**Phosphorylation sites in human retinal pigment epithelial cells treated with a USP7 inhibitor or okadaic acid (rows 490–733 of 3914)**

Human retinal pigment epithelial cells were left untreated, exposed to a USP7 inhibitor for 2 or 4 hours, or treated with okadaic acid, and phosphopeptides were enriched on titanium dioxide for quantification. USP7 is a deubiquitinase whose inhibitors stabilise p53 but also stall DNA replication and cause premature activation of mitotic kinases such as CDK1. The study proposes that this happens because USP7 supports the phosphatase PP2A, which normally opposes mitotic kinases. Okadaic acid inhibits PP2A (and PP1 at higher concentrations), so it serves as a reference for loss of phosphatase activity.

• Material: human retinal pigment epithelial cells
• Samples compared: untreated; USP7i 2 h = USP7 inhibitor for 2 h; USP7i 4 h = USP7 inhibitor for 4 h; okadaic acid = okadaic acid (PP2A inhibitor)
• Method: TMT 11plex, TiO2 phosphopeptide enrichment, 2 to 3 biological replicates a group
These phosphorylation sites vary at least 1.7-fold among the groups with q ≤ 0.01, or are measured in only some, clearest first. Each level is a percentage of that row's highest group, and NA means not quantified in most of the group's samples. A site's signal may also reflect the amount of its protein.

• RBM7 S155 [Q9Y580]	untreated = 25, USP7i 2 h = 67, USP7i 4 h = 66, okadaic acid = 100
• AHNAK S3326 [Q09666]	untreated = 25, USP7i 2 h = 34, USP7i 4 h = 57, okadaic acid = 100
• SRRT S26 [Q9BXP5]	untreated = 23, USP7i 2 h = 30, USP7i 4 h = 42, okadaic acid = 100
• AHNAK S4803 [Q09666]	untreated = 24, USP7i 2 h = 20, USP7i 4 h = 22, okadaic acid = 100
• SND1 S645 [Q7KZF4]	untreated = 22, USP7i 2 h = 70, USP7i 4 h = 100, okadaic acid = 42
• IFT88 S124 [Q13099]	untreated = 22, USP7i 2 h = 45, USP7i 4 h = 57, okadaic acid = 100
• CTNND1 S244 [O60716]	untreated = 24, USP7i 2 h = 27, USP7i 4 h = 29, okadaic acid = 100
• LMO7 S988 [Q8WWI1]	untreated = 93, USP7i 2 h = 100, USP7i 4 h = 96, okadaic acid = 23
• PHIP S692 [Q8WWQ0]	untreated = 32, USP7i 2 h = 27, USP7i 4 h = 24, okadaic acid = 100
• APBB2 S334 [Q92870]	untreated = 100, USP7i 2 h = 37, USP7i 4 h = 32, okadaic acid = 23
• RASA3 S282 [Q14644]	untreated = 21, USP7i 2 h = 78, USP7i 4 h = 100, okadaic acid = 25
• NUFIP2 S107 [Q7Z417]	untreated = 22, USP7i 2 h = 18, USP7i 4 h = 19, okadaic acid = 100
• AHNAK S3054 [Q09666]	untreated = 32, USP7i 2 h = 25, USP7i 4 h = 23, okadaic acid = 100
• CCDC88A S1417 [Q3V6T2]	untreated = 27, USP7i 2 h = 47, USP7i 4 h = 53, okadaic acid = 100
• CEP170 S968 and/or S971 [Q5SW79]	untreated = 29, USP7i 2 h = 23, USP7i 4 h = 26, okadaic acid = 100
• SLAIN2 S133 [Q9P270]	untreated = 36, USP7i 2 h = 100, USP7i 4 h = 100, okadaic acid = 28
• FEN1 S349 [P39748]	untreated = 23, USP7i 2 h = 30, USP7i 4 h = 35, okadaic acid = 100
• OTUD4 S922 [Q01804]	untreated = 34, USP7i 2 h = 26, USP7i 4 h = 27, okadaic acid = 100
• RAB7A S72 [P51149]	untreated = 22, USP7i 2 h = 21, USP7i 4 h = 20, okadaic acid = 100
• TDRD7 S319 [Q8NHU6]	untreated = 23, USP7i 2 h = 76, USP7i 4 h = 100, okadaic acid = 40
• TNRC6B S815 [Q9UPQ9]	untreated = 23, USP7i 2 h = 23, USP7i 4 h = 22, okadaic acid = 100
• WDR43 S431 [Q15061]	untreated = 38, USP7i 2 h = 30, USP7i 4 h = 24, okadaic acid = 100
• CLTA S105 [P09496]	untreated = 27, USP7i 2 h = 47, USP7i 4 h = 52, okadaic acid = 100
• VIM S83 [P08670]	untreated = 21, USP7i 2 h = 21, USP7i 4 h = 21, okadaic acid = 100
• PNN S100 [Q9H307]	untreated = 100, USP7i 2 h = 55, USP7i 4 h = 55, okadaic acid = 28
• AHNAK2 S457 [Q8IVF2]	untreated = 31, USP7i 2 h = 28, USP7i 4 h = 30, okadaic acid = 100
• TBC1D5 T552 [Q92609]	untreated = 100, USP7i 2 h = 83, USP7i 4 h = 68, okadaic acid = 27
• ENSA S43 [O43768]	untreated = 25, USP7i 2 h = 40, USP7i 4 h = 45, okadaic acid = 100
• SYNM T598 [O15061]	untreated = 26, USP7i 2 h = 50, USP7i 4 h = 65, okadaic acid = 100
• RAB11FIP5 S588 [Q9BXF6]	untreated = 28, USP7i 2 h = 21, USP7i 4 h = 22, okadaic acid = 100
• VIM S10 [P08670]	untreated = 25, USP7i 2 h = 24, USP7i 4 h = 30, okadaic acid = 100
• MTDH S494 [Q86UE4]	untreated = 29, USP7i 2 h = 26, USP7i 4 h = 30, okadaic acid = 100
• ARCN1 S259 [P48444]	untreated = 23, USP7i 2 h = 47, USP7i 4 h = 43, okadaic acid = 100
• CLASP1 S1232 [Q7Z460]	untreated = 27, USP7i 2 h = 26, USP7i 4 h = 28, okadaic acid = 100
• RPS6 S246 [P62753]	untreated = 100, USP7i 2 h = 49, USP7i 4 h = 25, okadaic acid = 58
• PCM1 S372 [Q15154]	untreated = 26, USP7i 2 h = 29, USP7i 4 h = 28, okadaic acid = 100
• LMNA S628 [P02545]	untreated = 26, USP7i 2 h = 25, USP7i 4 h = 29, okadaic acid = 100
• RGPD5/RGPD8/RGPD1/… S788 [Q99666]	untreated = 93, USP7i 2 h = 83, USP7i 4 h = 100, okadaic acid = 24
• NSUN2 S642 [Q08J23]	untreated = 26, USP7i 2 h = 83, USP7i 4 h = 100, okadaic acid = 26
• CRYBG3 S802 [Q68DQ2]	untreated = 24, USP7i 2 h = 23, USP7i 4 h = 21, okadaic acid = 100
• EIF6 S239 [P56537]	untreated = 28, USP7i 2 h = 33, USP7i 4 h = 31, okadaic acid = 100
• FLNC S2718 [Q14315]	untreated = 17, USP7i 2 h = 57, USP7i 4 h = 100, okadaic acid = 28
• AFAP1 T315 [Q8N556]	untreated = 24, USP7i 2 h = 26, USP7i 4 h = 29, okadaic acid = 100
• PML S512 [P29590]	untreated = 29, USP7i 2 h = 27, USP7i 4 h = 32, okadaic acid = 100
• VIM S8 [P08670]	untreated = 30, USP7i 2 h = 29, USP7i 4 h = 33, okadaic acid = 100
• SPATS2L S135 [Q9NUQ6]	untreated = 30, USP7i 2 h = 24, USP7i 4 h = 31, okadaic acid = 100
• AHNAK S5519 [Q09666]	untreated = 22, USP7i 2 h = 21, USP7i 4 h = 33, okadaic acid = 100
• CEP192 S196 [Q8TEP8]	untreated = 22, USP7i 2 h = 31, USP7i 4 h = 42, okadaic acid = 100
• SAE1 S185 [Q9UBE0]	untreated = 24, USP7i 2 h = 100, USP7i 4 h = 64, okadaic acid = 37
• KIAA1671 S797 [Q9BY89]	untreated = 20, USP7i 2 h = 24, USP7i 4 h = 32, okadaic acid = 100
• RPS6 S247 [P62753]	untreated = 100, USP7i 2 h = 50, USP7i 4 h = 25, okadaic acid = 60
• FAM110A S189 [Q9BQ89]	untreated = 100, USP7i 2 h = 73, USP7i 4 h = 64, okadaic acid = 23
• MMTAG2 S155 [Q9BU76]	untreated = 23, USP7i 2 h = 21, USP7i 4 h = 24, okadaic acid = 100
• MSN S384 [P26038]	untreated = 33, USP7i 2 h = 25, USP7i 4 h = 25, okadaic acid = 100
• CEP170 S1362 [Q5SW79]	untreated = 24, USP7i 2 h = 23, USP7i 4 h = 22, okadaic acid = 100
• SPART S58 [Q8N0X7]	untreated = 26, USP7i 2 h = 36, USP7i 4 h = 47, okadaic acid = 100
• PSMD9 S129 [O00233]	untreated = 22, USP7i 2 h = 23, USP7i 4 h = 25, okadaic acid = 100
• MAP4 S797 [P27816]	untreated = 22, USP7i 2 h = 26, USP7i 4 h = 25, okadaic acid = 100
• S100A13 S32 [Q99584]	untreated = 24, USP7i 2 h = 100, USP7i 4 h = 77, okadaic acid = 43
• SERBP1 S197 [Q8NC51]	untreated = 100, USP7i 2 h = 41, USP7i 4 h = 28, okadaic acid = 98
• ARFGEF2 S1528 [Q9Y6D5]	untreated = 100, USP7i 2 h = 26, USP7i 4 h = 24, okadaic acid = 62
• SH3KBP1 S436 [Q96B97]	untreated = 26, USP7i 2 h = 45, USP7i 4 h = 47, okadaic acid = 100
• ANLN S518 [Q9NQW6]	untreated = 100, USP7i 2 h = 29, USP7i 4 h = 31, okadaic acid = 65
• THRAP3 S240 [Q9Y2W1]	untreated = 24, USP7i 2 h = 38, USP7i 4 h = 43, okadaic acid = 100
• COPB2 S787 [P35606]	untreated = 22, USP7i 2 h = 40, USP7i 4 h = 100, okadaic acid = 34
• MCMBP S218 [Q9BTE3]	untreated = 25, USP7i 2 h = 23, USP7i 4 h = 22, okadaic acid = 100
• MACF1 S1376 [Q9UPN3]	untreated = 35, USP7i 2 h = 30, USP7i 4 h = 34, okadaic acid = 100
• ANXA2/ANXA2P2 S2 and/or T3 [P07355]	untreated = 25, USP7i 2 h = 18, USP7i 4 h = 22, okadaic acid = 100
• AHNAK S5195 [Q09666]	untreated = 20, USP7i 2 h = 22, USP7i 4 h = 32, okadaic acid = 100
• LMO7 S1491 [Q8WWI1]	untreated = 16, USP7i 2 h = 43, USP7i 4 h = 58, okadaic acid = 100
• NCK1 S96 [P16333]	untreated = 28, USP7i 2 h = 28, USP7i 4 h = 25, okadaic acid = 100
• RANBP2 T1146 [P49792]	untreated = 19, USP7i 2 h = 34, USP7i 4 h = 39, okadaic acid = 100
• FRMD4A S711 [Q9P2Q2]	untreated = 100, USP7i 2 h = 97, USP7i 4 h = 69, okadaic acid = 29
• EIF3A T898 [Q14152]	untreated = 26, USP7i 2 h = 30, USP7i 4 h = 31, okadaic acid = 100
• SEC16A S2042 [O15027]	untreated = 30, USP7i 2 h = 30, USP7i 4 h = 26, okadaic acid = 100
• SAMHD1 S6 [Q9Y3Z3]	untreated = 30, USP7i 2 h = 42, USP7i 4 h = 47, okadaic acid = 100
• MARCKSL1 T148 [P49006]	untreated = 29, USP7i 2 h = 62, USP7i 4 h = 100, okadaic acid = 43
• SND1 T240 [Q7KZF4]	untreated = 23, USP7i 2 h = 40, USP7i 4 h = 100, okadaic acid = 24
• NUFIP2 S592 [Q7Z417]	untreated = 28, USP7i 2 h = 26, USP7i 4 h = 26, okadaic acid = 100
• MPRIP S269 [Q6WCQ1]	untreated = 28, USP7i 2 h = 30, USP7i 4 h = 31, okadaic acid = 100
• SQSTM1 S233 [Q13501]	untreated = 28, USP7i 2 h = 24, USP7i 4 h = 25, okadaic acid = 100
• AHNAK2 S3782 [Q8IVF2]	untreated = 20, USP7i 2 h = 25, USP7i 4 h = 18, okadaic acid = 100
• MAP1B S1956 [P46821]	untreated = 25, USP7i 2 h = 24, USP7i 4 h = 25, okadaic acid = 100
• EEF2 S502 [P13639]	untreated = 23, USP7i 2 h = 51, USP7i 4 h = 70, okadaic acid = 100
• CDK9 S347 [P50750]	untreated = 23, USP7i 2 h = 42, USP7i 4 h = 45, okadaic acid = 100
• TNKS1BP1 S1008 [Q9C0C2]	untreated = 27, USP7i 2 h = 27, USP7i 4 h = 25, okadaic acid = 100
• MAP4 S801 [P27816]	untreated = 25, USP7i 2 h = 31, USP7i 4 h = 30, okadaic acid = 100
• VAPB T150 [O95292]	untreated = 29, USP7i 2 h = 31, USP7i 4 h = 27, okadaic acid = 100
• KPNA2 S490 [P52292]	untreated = 20, USP7i 2 h = 51, USP7i 4 h = 100, okadaic acid = 53
• MTMR6 S611 [Q9Y217]	untreated = 26, USP7i 2 h = 27, USP7i 4 h = 25, okadaic acid = 100
• AK5 S503 [Q9Y6K8]	untreated = 21, USP7i 2 h = 51, USP7i 4 h = 100, okadaic acid = 35
• TOM1L2 S394 [Q6ZVM7]	untreated = 33, USP7i 2 h = 26, USP7i 4 h = 27, okadaic acid = 100
• RIF1 S1008 [Q5UIP0]	untreated = 20, USP7i 2 h = 26, USP7i 4 h = 27, okadaic acid = 100
• PLEKHA5 S55 [Q9HAU0]	untreated = 25, USP7i 2 h = 66, USP7i 4 h = 100, okadaic acid = 23
• NEDD1 S411 [Q8NHV4]	untreated = 31, USP7i 2 h = 67, USP7i 4 h = 100, okadaic acid = 25
• TAF15 S432 [Q92804]	untreated = 28, USP7i 2 h = 27, USP7i 4 h = 22, okadaic acid = 100
• MRC2 S1457 [Q9UBG0]	untreated = 24, USP7i 2 h = 82, USP7i 4 h = 64, okadaic acid = 100
• RPS6 S242 [P62753]	untreated = 100, USP7i 2 h = 52, USP7i 4 h = 28, okadaic acid = 63
• RTF1 S697 [Q92541]	untreated = 30, USP7i 2 h = 44, USP7i 4 h = 46, okadaic acid = 100
• WNK1 S1208 [Q9H4A3]	untreated = 30, USP7i 2 h = 21, USP7i 4 h = 23, okadaic acid = 100
• CFL1 S24 [P23528]	untreated = 26, USP7i 2 h = 82, USP7i 4 h = 100, okadaic acid = 38
• TRIO S2459 [O75962]	untreated = 22, USP7i 2 h = 95, USP7i 4 h = 100, okadaic acid = 60
• PCM1 S1335 [Q15154]	untreated = 25, USP7i 2 h = 52, USP7i 4 h = 49, okadaic acid = 100
• PRKAA1 T490 [Q13131]	untreated = 30, USP7i 2 h = 37, USP7i 4 h = 44, okadaic acid = 100
• CDV3 S197 [Q9UKY7]	untreated = 20, USP7i 2 h = 23, USP7i 4 h = 32, okadaic acid = 100
• TUBB T290 [P07437]	untreated = 17, USP7i 2 h = 60, USP7i 4 h = 100, okadaic acid = 27
• DDX3X S2 [O00571]	untreated = 24, USP7i 2 h = 24, USP7i 4 h = 28, okadaic acid = 100
• CALD1 S58 [Q05682]	untreated = 24, USP7i 2 h = 26, USP7i 4 h = 27, okadaic acid = 100
• SUGP2 S1032 [Q8IX01]	untreated = 19, USP7i 2 h = 39, USP7i 4 h = 51, okadaic acid = 100
• AHNAK S4425 [Q09666]	untreated = 28, USP7i 2 h = 39, USP7i 4 h = 54, okadaic acid = 100
• PDAP1 S178 [Q13442]	untreated = 25, USP7i 2 h = 34, USP7i 4 h = 51, okadaic acid = 100
• MKI67 S1118 [P46013]	untreated = 27, USP7i 2 h = 31, USP7i 4 h = 31, okadaic acid = 100
• AKAP12 S514 [Q02952]	untreated = 26, USP7i 2 h = 96, USP7i 4 h = 100, okadaic acid = 44
• KRT8 S478 [P05787]	untreated = 28, USP7i 2 h = 29, USP7i 4 h = 34, okadaic acid = 100
• RBBP6 S1179 [Q7Z6E9]	untreated = 95, USP7i 2 h = 35, USP7i 4 h = 28, okadaic acid = 100
• PPFIBP1 S794 [Q86W92]	untreated = 35, USP7i 2 h = 77, USP7i 4 h = 100, okadaic acid = 30
• CALD1 S518 [Q05682]	untreated = 29, USP7i 2 h = 39, USP7i 4 h = 43, okadaic acid = 100
• MAP7D1 T813 [Q3KQU3]	untreated = 25, USP7i 2 h = 74, USP7i 4 h = 100, okadaic acid = 42
• HSP90AA1/HSP90AA2P/HSP90AB1/… T109 [P07900]	untreated = 14, USP7i 2 h = 23, USP7i 4 h = 14, okadaic acid = 100
• TOM1 S376 [O60784]	untreated = 29, USP7i 2 h = 33, USP7i 4 h = 42, okadaic acid = 100
• MTFR1L S238 [Q9H019]	untreated = 100, USP7i 2 h = 26, USP7i 4 h = 23, okadaic acid = 85
• PPP1R12A S886 [O14974]	untreated = 24, USP7i 2 h = 23, USP7i 4 h = 24, okadaic acid = 100
• AHNAK S5620 [Q09666]	untreated = 22, USP7i 2 h = 19, USP7i 4 h = 24, okadaic acid = 100
• BAG3 S195 [O95817]	untreated = 28, USP7i 2 h = 27, USP7i 4 h = 26, okadaic acid = 100
• PCBP2 S189 [Q15366]	untreated = 24, USP7i 2 h = 59, USP7i 4 h = 100, okadaic acid = 48
• ANAPC1 S343 [Q9H1A4]	untreated = 28, USP7i 2 h = 35, USP7i 4 h = 42, okadaic acid = 100
• RBM3 S114 [P98179]	untreated = 21, USP7i 2 h = 22, USP7i 4 h = 55, okadaic acid = 100
• AHNAK S295 [Q09666]	untreated = 25, USP7i 2 h = 23, USP7i 4 h = 24, okadaic acid = 100
• MAP1B T1932 [P46821]	untreated = 31, USP7i 2 h = 75, USP7i 4 h = 100, okadaic acid = 29
• EIF4B S283 [P23588]	untreated = 23, USP7i 2 h = 42, USP7i 4 h = 75, okadaic acid = 100
• LARP1 S1089 [Q6PKG0]	untreated = 28, USP7i 2 h = 32, USP7i 4 h = 35, okadaic acid = 100
• CALD1 T521 [Q05682]	untreated = 28, USP7i 2 h = 35, USP7i 4 h = 40, okadaic acid = 100
• EIF4H S150 [Q15056]	untreated = 28, USP7i 2 h = 35, USP7i 4 h = 53, okadaic acid = 100
• ARAP1 S1419 [Q96P48]	untreated = 17, USP7i 2 h = 23, USP7i 4 h = 34, okadaic acid = 100
• ERC1 T1046 [Q8IUD2]	untreated = 25, USP7i 2 h = 65, USP7i 4 h = 100, okadaic acid = 54
• VIM S9 [P08670]	untreated = 32, USP7i 2 h = 32, USP7i 4 h = 38, okadaic acid = 100
• L3MBTL3 S670 [Q96JM7]	untreated = 24, USP7i 2 h = 36, USP7i 4 h = 30, okadaic acid = 100
• USP10 T263 [Q14694]	untreated = 24, USP7i 2 h = 22, USP7i 4 h = 25, okadaic acid = 100
• NAV1 S763 [Q8NEY1]	untreated = 100, USP7i 2 h = 29, USP7i 4 h = 34, okadaic acid = 28
• AHNAK S1344 [Q09666]	untreated = 28, USP7i 2 h = 26, USP7i 4 h = 30, okadaic acid = 100
• LRCH3 S419 [Q96II8]	untreated = 30, USP7i 2 h = 66, USP7i 4 h = 99, okadaic acid = 100
• PRRC2C T2673 [Q9Y520]	untreated = 27, USP7i 2 h = 49, USP7i 4 h = 69, okadaic acid = 100
• VAPB T144 [O95292]	untreated = 29, USP7i 2 h = 32, USP7i 4 h = 35, okadaic acid = 100
• SLC12A4 S964 [Q9UP95]	untreated = 25, USP7i 2 h = 36, USP7i 4 h = 45, okadaic acid = 100
• NAP1L1 S69 [P55209]	untreated = 23, USP7i 2 h = 26, USP7i 4 h = 24, okadaic acid = 100
• TRIO S2506 [O75962]	untreated = 33, USP7i 2 h = 35, USP7i 4 h = 30, okadaic acid = 100
• RAI14 S419 [Q9P0K7]	untreated = 43, USP7i 2 h = 28, USP7i 4 h = 30, okadaic acid = 100
• TANC1 S1503 [Q9C0D5]	untreated = 26, USP7i 2 h = 65, USP7i 4 h = 100, okadaic acid = 72
• EML3 S197 [Q32P44]	untreated = 30, USP7i 2 h = 51, USP7i 4 h = 62, okadaic acid = 100
• ARHGDIA S24 [P52565]	untreated = 25, USP7i 2 h = 29, USP7i 4 h = 37, okadaic acid = 100
• IRF2BPL S540 [Q9H1B7]	untreated = 17, USP7i 2 h = 42, USP7i 4 h = 65, okadaic acid = 100
• SLC16A1 S220 [P53985]	untreated = 27, USP7i 2 h = 42, USP7i 4 h = 100, okadaic acid = 17
• AHNAK S2454 [Q09666]	untreated = 22, USP7i 2 h = 26, USP7i 4 h = 32, okadaic acid = 100
• CARS1 S305 [P49589]	untreated = 28, USP7i 2 h = 27, USP7i 4 h = 27, okadaic acid = 100
• PDLIM2 S266 [Q96JY6]	untreated = 19, USP7i 2 h = 25, USP7i 4 h = 24, okadaic acid = 100
• SRRM2 S783 [Q9UQ35]	untreated = 100, USP7i 2 h = 35, USP7i 4 h = 36, okadaic acid = 27
• SPTAN1 S1476 [Q13813]	untreated = 23, USP7i 2 h = 23, USP7i 4 h = 23, okadaic acid = 100
• NOLC1 S643 [Q14978]	untreated = 100, USP7i 2 h = 27, USP7i 4 h = 24, okadaic acid = 77
• MBD3 S85 [O95983]	untreated = 41, USP7i 2 h = 32, USP7i 4 h = 29, okadaic acid = 100
• KANK2 S356 [Q63ZY3]	untreated = 30, USP7i 2 h = 35, USP7i 4 h = 44, okadaic acid = 100
• WBP11 S600 [Q9Y2W2]	untreated = 16, USP7i 2 h = 27, USP7i 4 h = 24, okadaic acid = 100
• JUND S90 [P17535]	untreated = 32, USP7i 2 h = 100, USP7i 4 h = 91, okadaic acid = 78
• GPRC5C S344 [Q9NQ84]	untreated = 18, USP7i 2 h = 48, USP7i 4 h = 100, okadaic acid = 74
• CTTN S155 [Q14247]	untreated = 22, USP7i 2 h = 27, USP7i 4 h = 21, okadaic acid = 100
• GCN1 S786 [Q92616]	untreated = 22, USP7i 2 h = 33, USP7i 4 h = 32, okadaic acid = 100
• CAVIN1 T376 [Q6NZI2]	untreated = 100, USP7i 2 h = 60, USP7i 4 h = 42, okadaic acid = 29
• CTTN S426 [Q14247]	untreated = 25, USP7i 2 h = 30, USP7i 4 h = 31, okadaic acid = 100
• AHNAK S570 [Q09666]	untreated = 29, USP7i 2 h = 23, USP7i 4 h = 24, okadaic acid = 100
• PHB1 S151 [P35232]	untreated = 30, USP7i 2 h = 60, USP7i 4 h = 100, okadaic acid = 47
• MADD S813 [Q8WXG6]	untreated = 20, USP7i 2 h = 78, USP7i 4 h = 100, okadaic acid = 73
• PALM2AKAP2 S443 [Q9Y2D5]	untreated = 23, USP7i 2 h = 36, USP7i 4 h = 32, okadaic acid = 100
• ACBD5 S418 [Q5T8D3]	untreated = 32, USP7i 2 h = 29, USP7i 4 h = 30, okadaic acid = 100
• ZMYND8 S475 [Q9ULU4]	untreated = 100, USP7i 2 h = 44, USP7i 4 h = 32, okadaic acid = 69
• UBAP2L S852 [Q14157]	untreated = 26, USP7i 2 h = 27, USP7i 4 h = 24, okadaic acid = 100
• SLC4A7 S1176 [Q9Y6M7]	untreated = 29, USP7i 2 h = 28, USP7i 4 h = 41, okadaic acid = 100
• RPS6KA1 T384 [Q15418]	untreated = 38, USP7i 2 h = 27, USP7i 4 h = 39, okadaic acid = 100
• HDAC1 S409 [Q13547]	untreated = 64, USP7i 2 h = 29, USP7i 4 h = 33, okadaic acid = 100
• TMPO S385 [P42167]	untreated = 100, USP7i 2 h = 25, USP7i 4 h = 30, okadaic acid = 74
• ARHGDIA S47 [P52565]	untreated = 23, USP7i 2 h = 24, USP7i 4 h = 26, okadaic acid = 100
• DIAPH3 S1091 [Q9NSV4]	untreated = 30, USP7i 2 h = 26, USP7i 4 h = 30, okadaic acid = 100
• KRT18 S15 [P05783]	untreated = 34, USP7i 2 h = 32, USP7i 4 h = 36, okadaic acid = 100
• VIM S29 [P08670]	untreated = 27, USP7i 2 h = 26, USP7i 4 h = 33, okadaic acid = 100
• SLC4A7 S242 [Q9Y6M7]	untreated = 100, USP7i 2 h = 37, USP7i 4 h = 27, okadaic acid = 93
• PSMD4 S266 [P55036]	untreated = 30, USP7i 2 h = 32, USP7i 4 h = 35, okadaic acid = 100
• TBCB T33 [Q99426]	untreated = 20, USP7i 2 h = 50, USP7i 4 h = 100, okadaic acid = 31
• ARHGEF2 S143 [Q92974]	untreated = 24, USP7i 2 h = 36, USP7i 4 h = 43, okadaic acid = 100
• ZC3H14 S132 [Q6PJT7]	untreated = 26, USP7i 2 h = 26, USP7i 4 h = 28, okadaic acid = 100
• ATXN2L S680 [Q8WWM7]	untreated = 23, USP7i 2 h = 22, USP7i 4 h = 29, okadaic acid = 100
• AHNAK S819 [Q09666]	untreated = 23, USP7i 2 h = 26, USP7i 4 h = 39, okadaic acid = 100
• HNRNPL S544 [P14866]	untreated = 21, USP7i 2 h = 43, USP7i 4 h = 100, okadaic acid = 21
• LUZP1 S667 [Q86V48]	untreated = 18, USP7i 2 h = 18, USP7i 4 h = 29, okadaic acid = 100
• TNKS1BP1 S942 [Q9C0C2]	untreated = 30, USP7i 2 h = 34, USP7i 4 h = 35, okadaic acid = 100
• AHNAK S4912 [Q09666]	untreated = 22, USP7i 2 h = 25, USP7i 4 h = 35, okadaic acid = 100
• PPP1R18 S209 and/or S213 [Q6NYC8]	untreated = 19, USP7i 2 h = 40, USP7i 4 h = 100, okadaic acid = 22
• TNS3 T632 [Q68CZ2]	untreated = 25, USP7i 2 h = 67, USP7i 4 h = 100, okadaic acid = 40
• BCLAF1 S753 [Q9NYF8]	untreated = 30, USP7i 2 h = 32, USP7i 4 h = 34, okadaic acid = 100
• PML S879 [P29590]	untreated = 25, USP7i 2 h = 32, USP7i 4 h = 33, okadaic acid = 100
• DHX38 S1194 [Q92620]	untreated = 25, USP7i 2 h = 49, USP7i 4 h = 59, okadaic acid = 100
• EZR T332 [P15311]	untreated = 27, USP7i 2 h = 45, USP7i 4 h = 44, okadaic acid = 100
• GSDMD S252 [P57764]	untreated = 33, USP7i 2 h = 32, USP7i 4 h = 26, okadaic acid = 100
• BAG3 S194 [O95817]	untreated = 33, USP7i 2 h = 32, USP7i 4 h = 32, okadaic acid = 100
• WASH3P/WASH2P S366 [C4AMC7]	untreated = 33, USP7i 2 h = 30, USP7i 4 h = 27, okadaic acid = 100
• AHNAK2 S1112 [Q8IVF2]	untreated = 27, USP7i 2 h = 65, USP7i 4 h = 100, okadaic acid = 94
• TMCO1 S111 [Q9UM00]	untreated = 26, USP7i 2 h = 32, USP7i 4 h = 32, okadaic acid = 100
• KRT18 S18 [P05783]	untreated = 32, USP7i 2 h = 31, USP7i 4 h = 34, okadaic acid = 100
• AHNAK S5099 [Q09666]	untreated = 26, USP7i 2 h = 72, USP7i 4 h = 56, okadaic acid = 100
• ARFGEF2 S1015 [Q9Y6D5]	untreated = 28, USP7i 2 h = 26, USP7i 4 h = 28, okadaic acid = 100
• NAV1 S490 [Q8NEY1]	untreated = 29, USP7i 2 h = 40, USP7i 4 h = 51, okadaic acid = 100
• WDFY3 S2295 [Q8IZQ1]	untreated = 26, USP7i 2 h = 30, USP7i 4 h = 35, okadaic acid = 100
• ELP4 T39 [Q96EB1]	untreated = 24, USP7i 2 h = 37, USP7i 4 h = 49, okadaic acid = 100
• ARHGAP35 S589 [Q9NRY4]	untreated = 28, USP7i 2 h = 37, USP7i 4 h = 42, okadaic acid = 100
• INCENP S103 [Q9NQS7]	untreated = 46, USP7i 2 h = 30, USP7i 4 h = 29, okadaic acid = 100
• KIF20B T560 [Q96Q89]	untreated = 39, USP7i 2 h = 26, USP7i 4 h = 35, okadaic acid = 100
• EIF4G2 S17 [P78344]	untreated = 28, USP7i 2 h = 31, USP7i 4 h = 33, okadaic acid = 100
• CALD1 S131 [Q05682]	untreated = 29, USP7i 2 h = 26, USP7i 4 h = 28, okadaic acid = 100
• ILF3 T592 [Q12906]	untreated = 29, USP7i 2 h = 71, USP7i 4 h = 100, okadaic acid = 48
• TP53BP1 S1618 [Q12888]	untreated = 26, USP7i 2 h = 31, USP7i 4 h = 35, okadaic acid = 100
• FRYL S1939 [O94915]	untreated = 25, USP7i 2 h = 27, USP7i 4 h = 29, okadaic acid = 100
• TBC1D2B T277 [Q9UPU7]	untreated = 27, USP7i 2 h = 81, USP7i 4 h = 100, okadaic acid = 59
• TRIM33 S1119 [Q9UPN9]	untreated = 63, USP7i 2 h = 26, USP7i 4 h = 29, okadaic acid = 100
• OPTN S177 [Q96CV9]	untreated = 30, USP7i 2 h = 38, USP7i 4 h = 36, okadaic acid = 100
• ANLN S141 [Q9NQW6]	untreated = 22, USP7i 2 h = 30, USP7i 4 h = 40, okadaic acid = 100
• MTA2 S587 [O94776]	untreated = 28, USP7i 2 h = 35, USP7i 4 h = 40, okadaic acid = 100
• U2SURP S244 [O15042]	untreated = 28, USP7i 2 h = 30, USP7i 4 h = 33, okadaic acid = 100
• CHD4 S1535 [Q14839]	untreated = 100, USP7i 2 h = 41, USP7i 4 h = 33, okadaic acid = 50
• AHNAK S5552 [Q09666]	untreated = 30, USP7i 2 h = 56, USP7i 4 h = 97, okadaic acid = 100
• TGS1 S445 [Q96RS0]	untreated = 27, USP7i 2 h = 76, USP7i 4 h = 100, okadaic acid = 40
• TUBA1B/TUBA1A/TUBA3D/… S158 [P68363]	untreated = 21, USP7i 2 h = 93, USP7i 4 h = 100, okadaic acid = 33
• PHAX S164 [Q9H814]	untreated = 21, USP7i 2 h = 55, USP7i 4 h = 64, okadaic acid = 100
• HNRNPM S481 [P52272]	untreated = 26, USP7i 2 h = 32, USP7i 4 h = 42, okadaic acid = 100
• LBR S97 [Q14739]	untreated = 28, USP7i 2 h = 36, USP7i 4 h = 36, okadaic acid = 100
• PMS2/PMS2P1 S6 [P54278]	untreated = 22, USP7i 2 h = 32, USP7i 4 h = 45, okadaic acid = 100
• TUBB2B/TUBB2A/TUBB6 S172 [Q9BVA1]	untreated = 17, USP7i 2 h = 52, USP7i 4 h = 100, okadaic acid = 18
• ARHGEF40 S1513 [Q8TER5]	untreated = 24, USP7i 2 h = 39, USP7i 4 h = 62, okadaic acid = 100
• SFPQ T687 [P23246]	untreated = 29, USP7i 2 h = 23, USP7i 4 h = 26, okadaic acid = 100
• SUPT16H S650 [Q9Y5B9]	untreated = 24, USP7i 2 h = 58, USP7i 4 h = 100, okadaic acid = 28
• SUGT1 T265 [Q9Y2Z0]	untreated = 28, USP7i 2 h = 74, USP7i 4 h = 89, okadaic acid = 100
• LUZP1 S961 [Q86V48]	untreated = 25, USP7i 2 h = 53, USP7i 4 h = 100, okadaic acid = 26
• EIF3E S442 [P60228]	untreated = 29, USP7i 2 h = 27, USP7i 4 h = 30, okadaic acid = 100
• KRT8 S15 [P05787]	untreated = 30, USP7i 2 h = 48, USP7i 4 h = 48, okadaic acid = 100
• IFI16 S670 [Q16666]	untreated = 25, USP7i 2 h = 56, USP7i 4 h = 100, okadaic acid = 36
• ITPRID2 S794 [P28290]	untreated = 24, USP7i 2 h = 27, USP7i 4 h = 35, okadaic acid = 100
• MAP1A S1160 [P78559]	untreated = 85, USP7i 2 h = 86, USP7i 4 h = 100, okadaic acid = 30
• MPRIP S265 [Q6WCQ1]	untreated = 20, USP7i 2 h = 21, USP7i 4 h = 20, okadaic acid = 100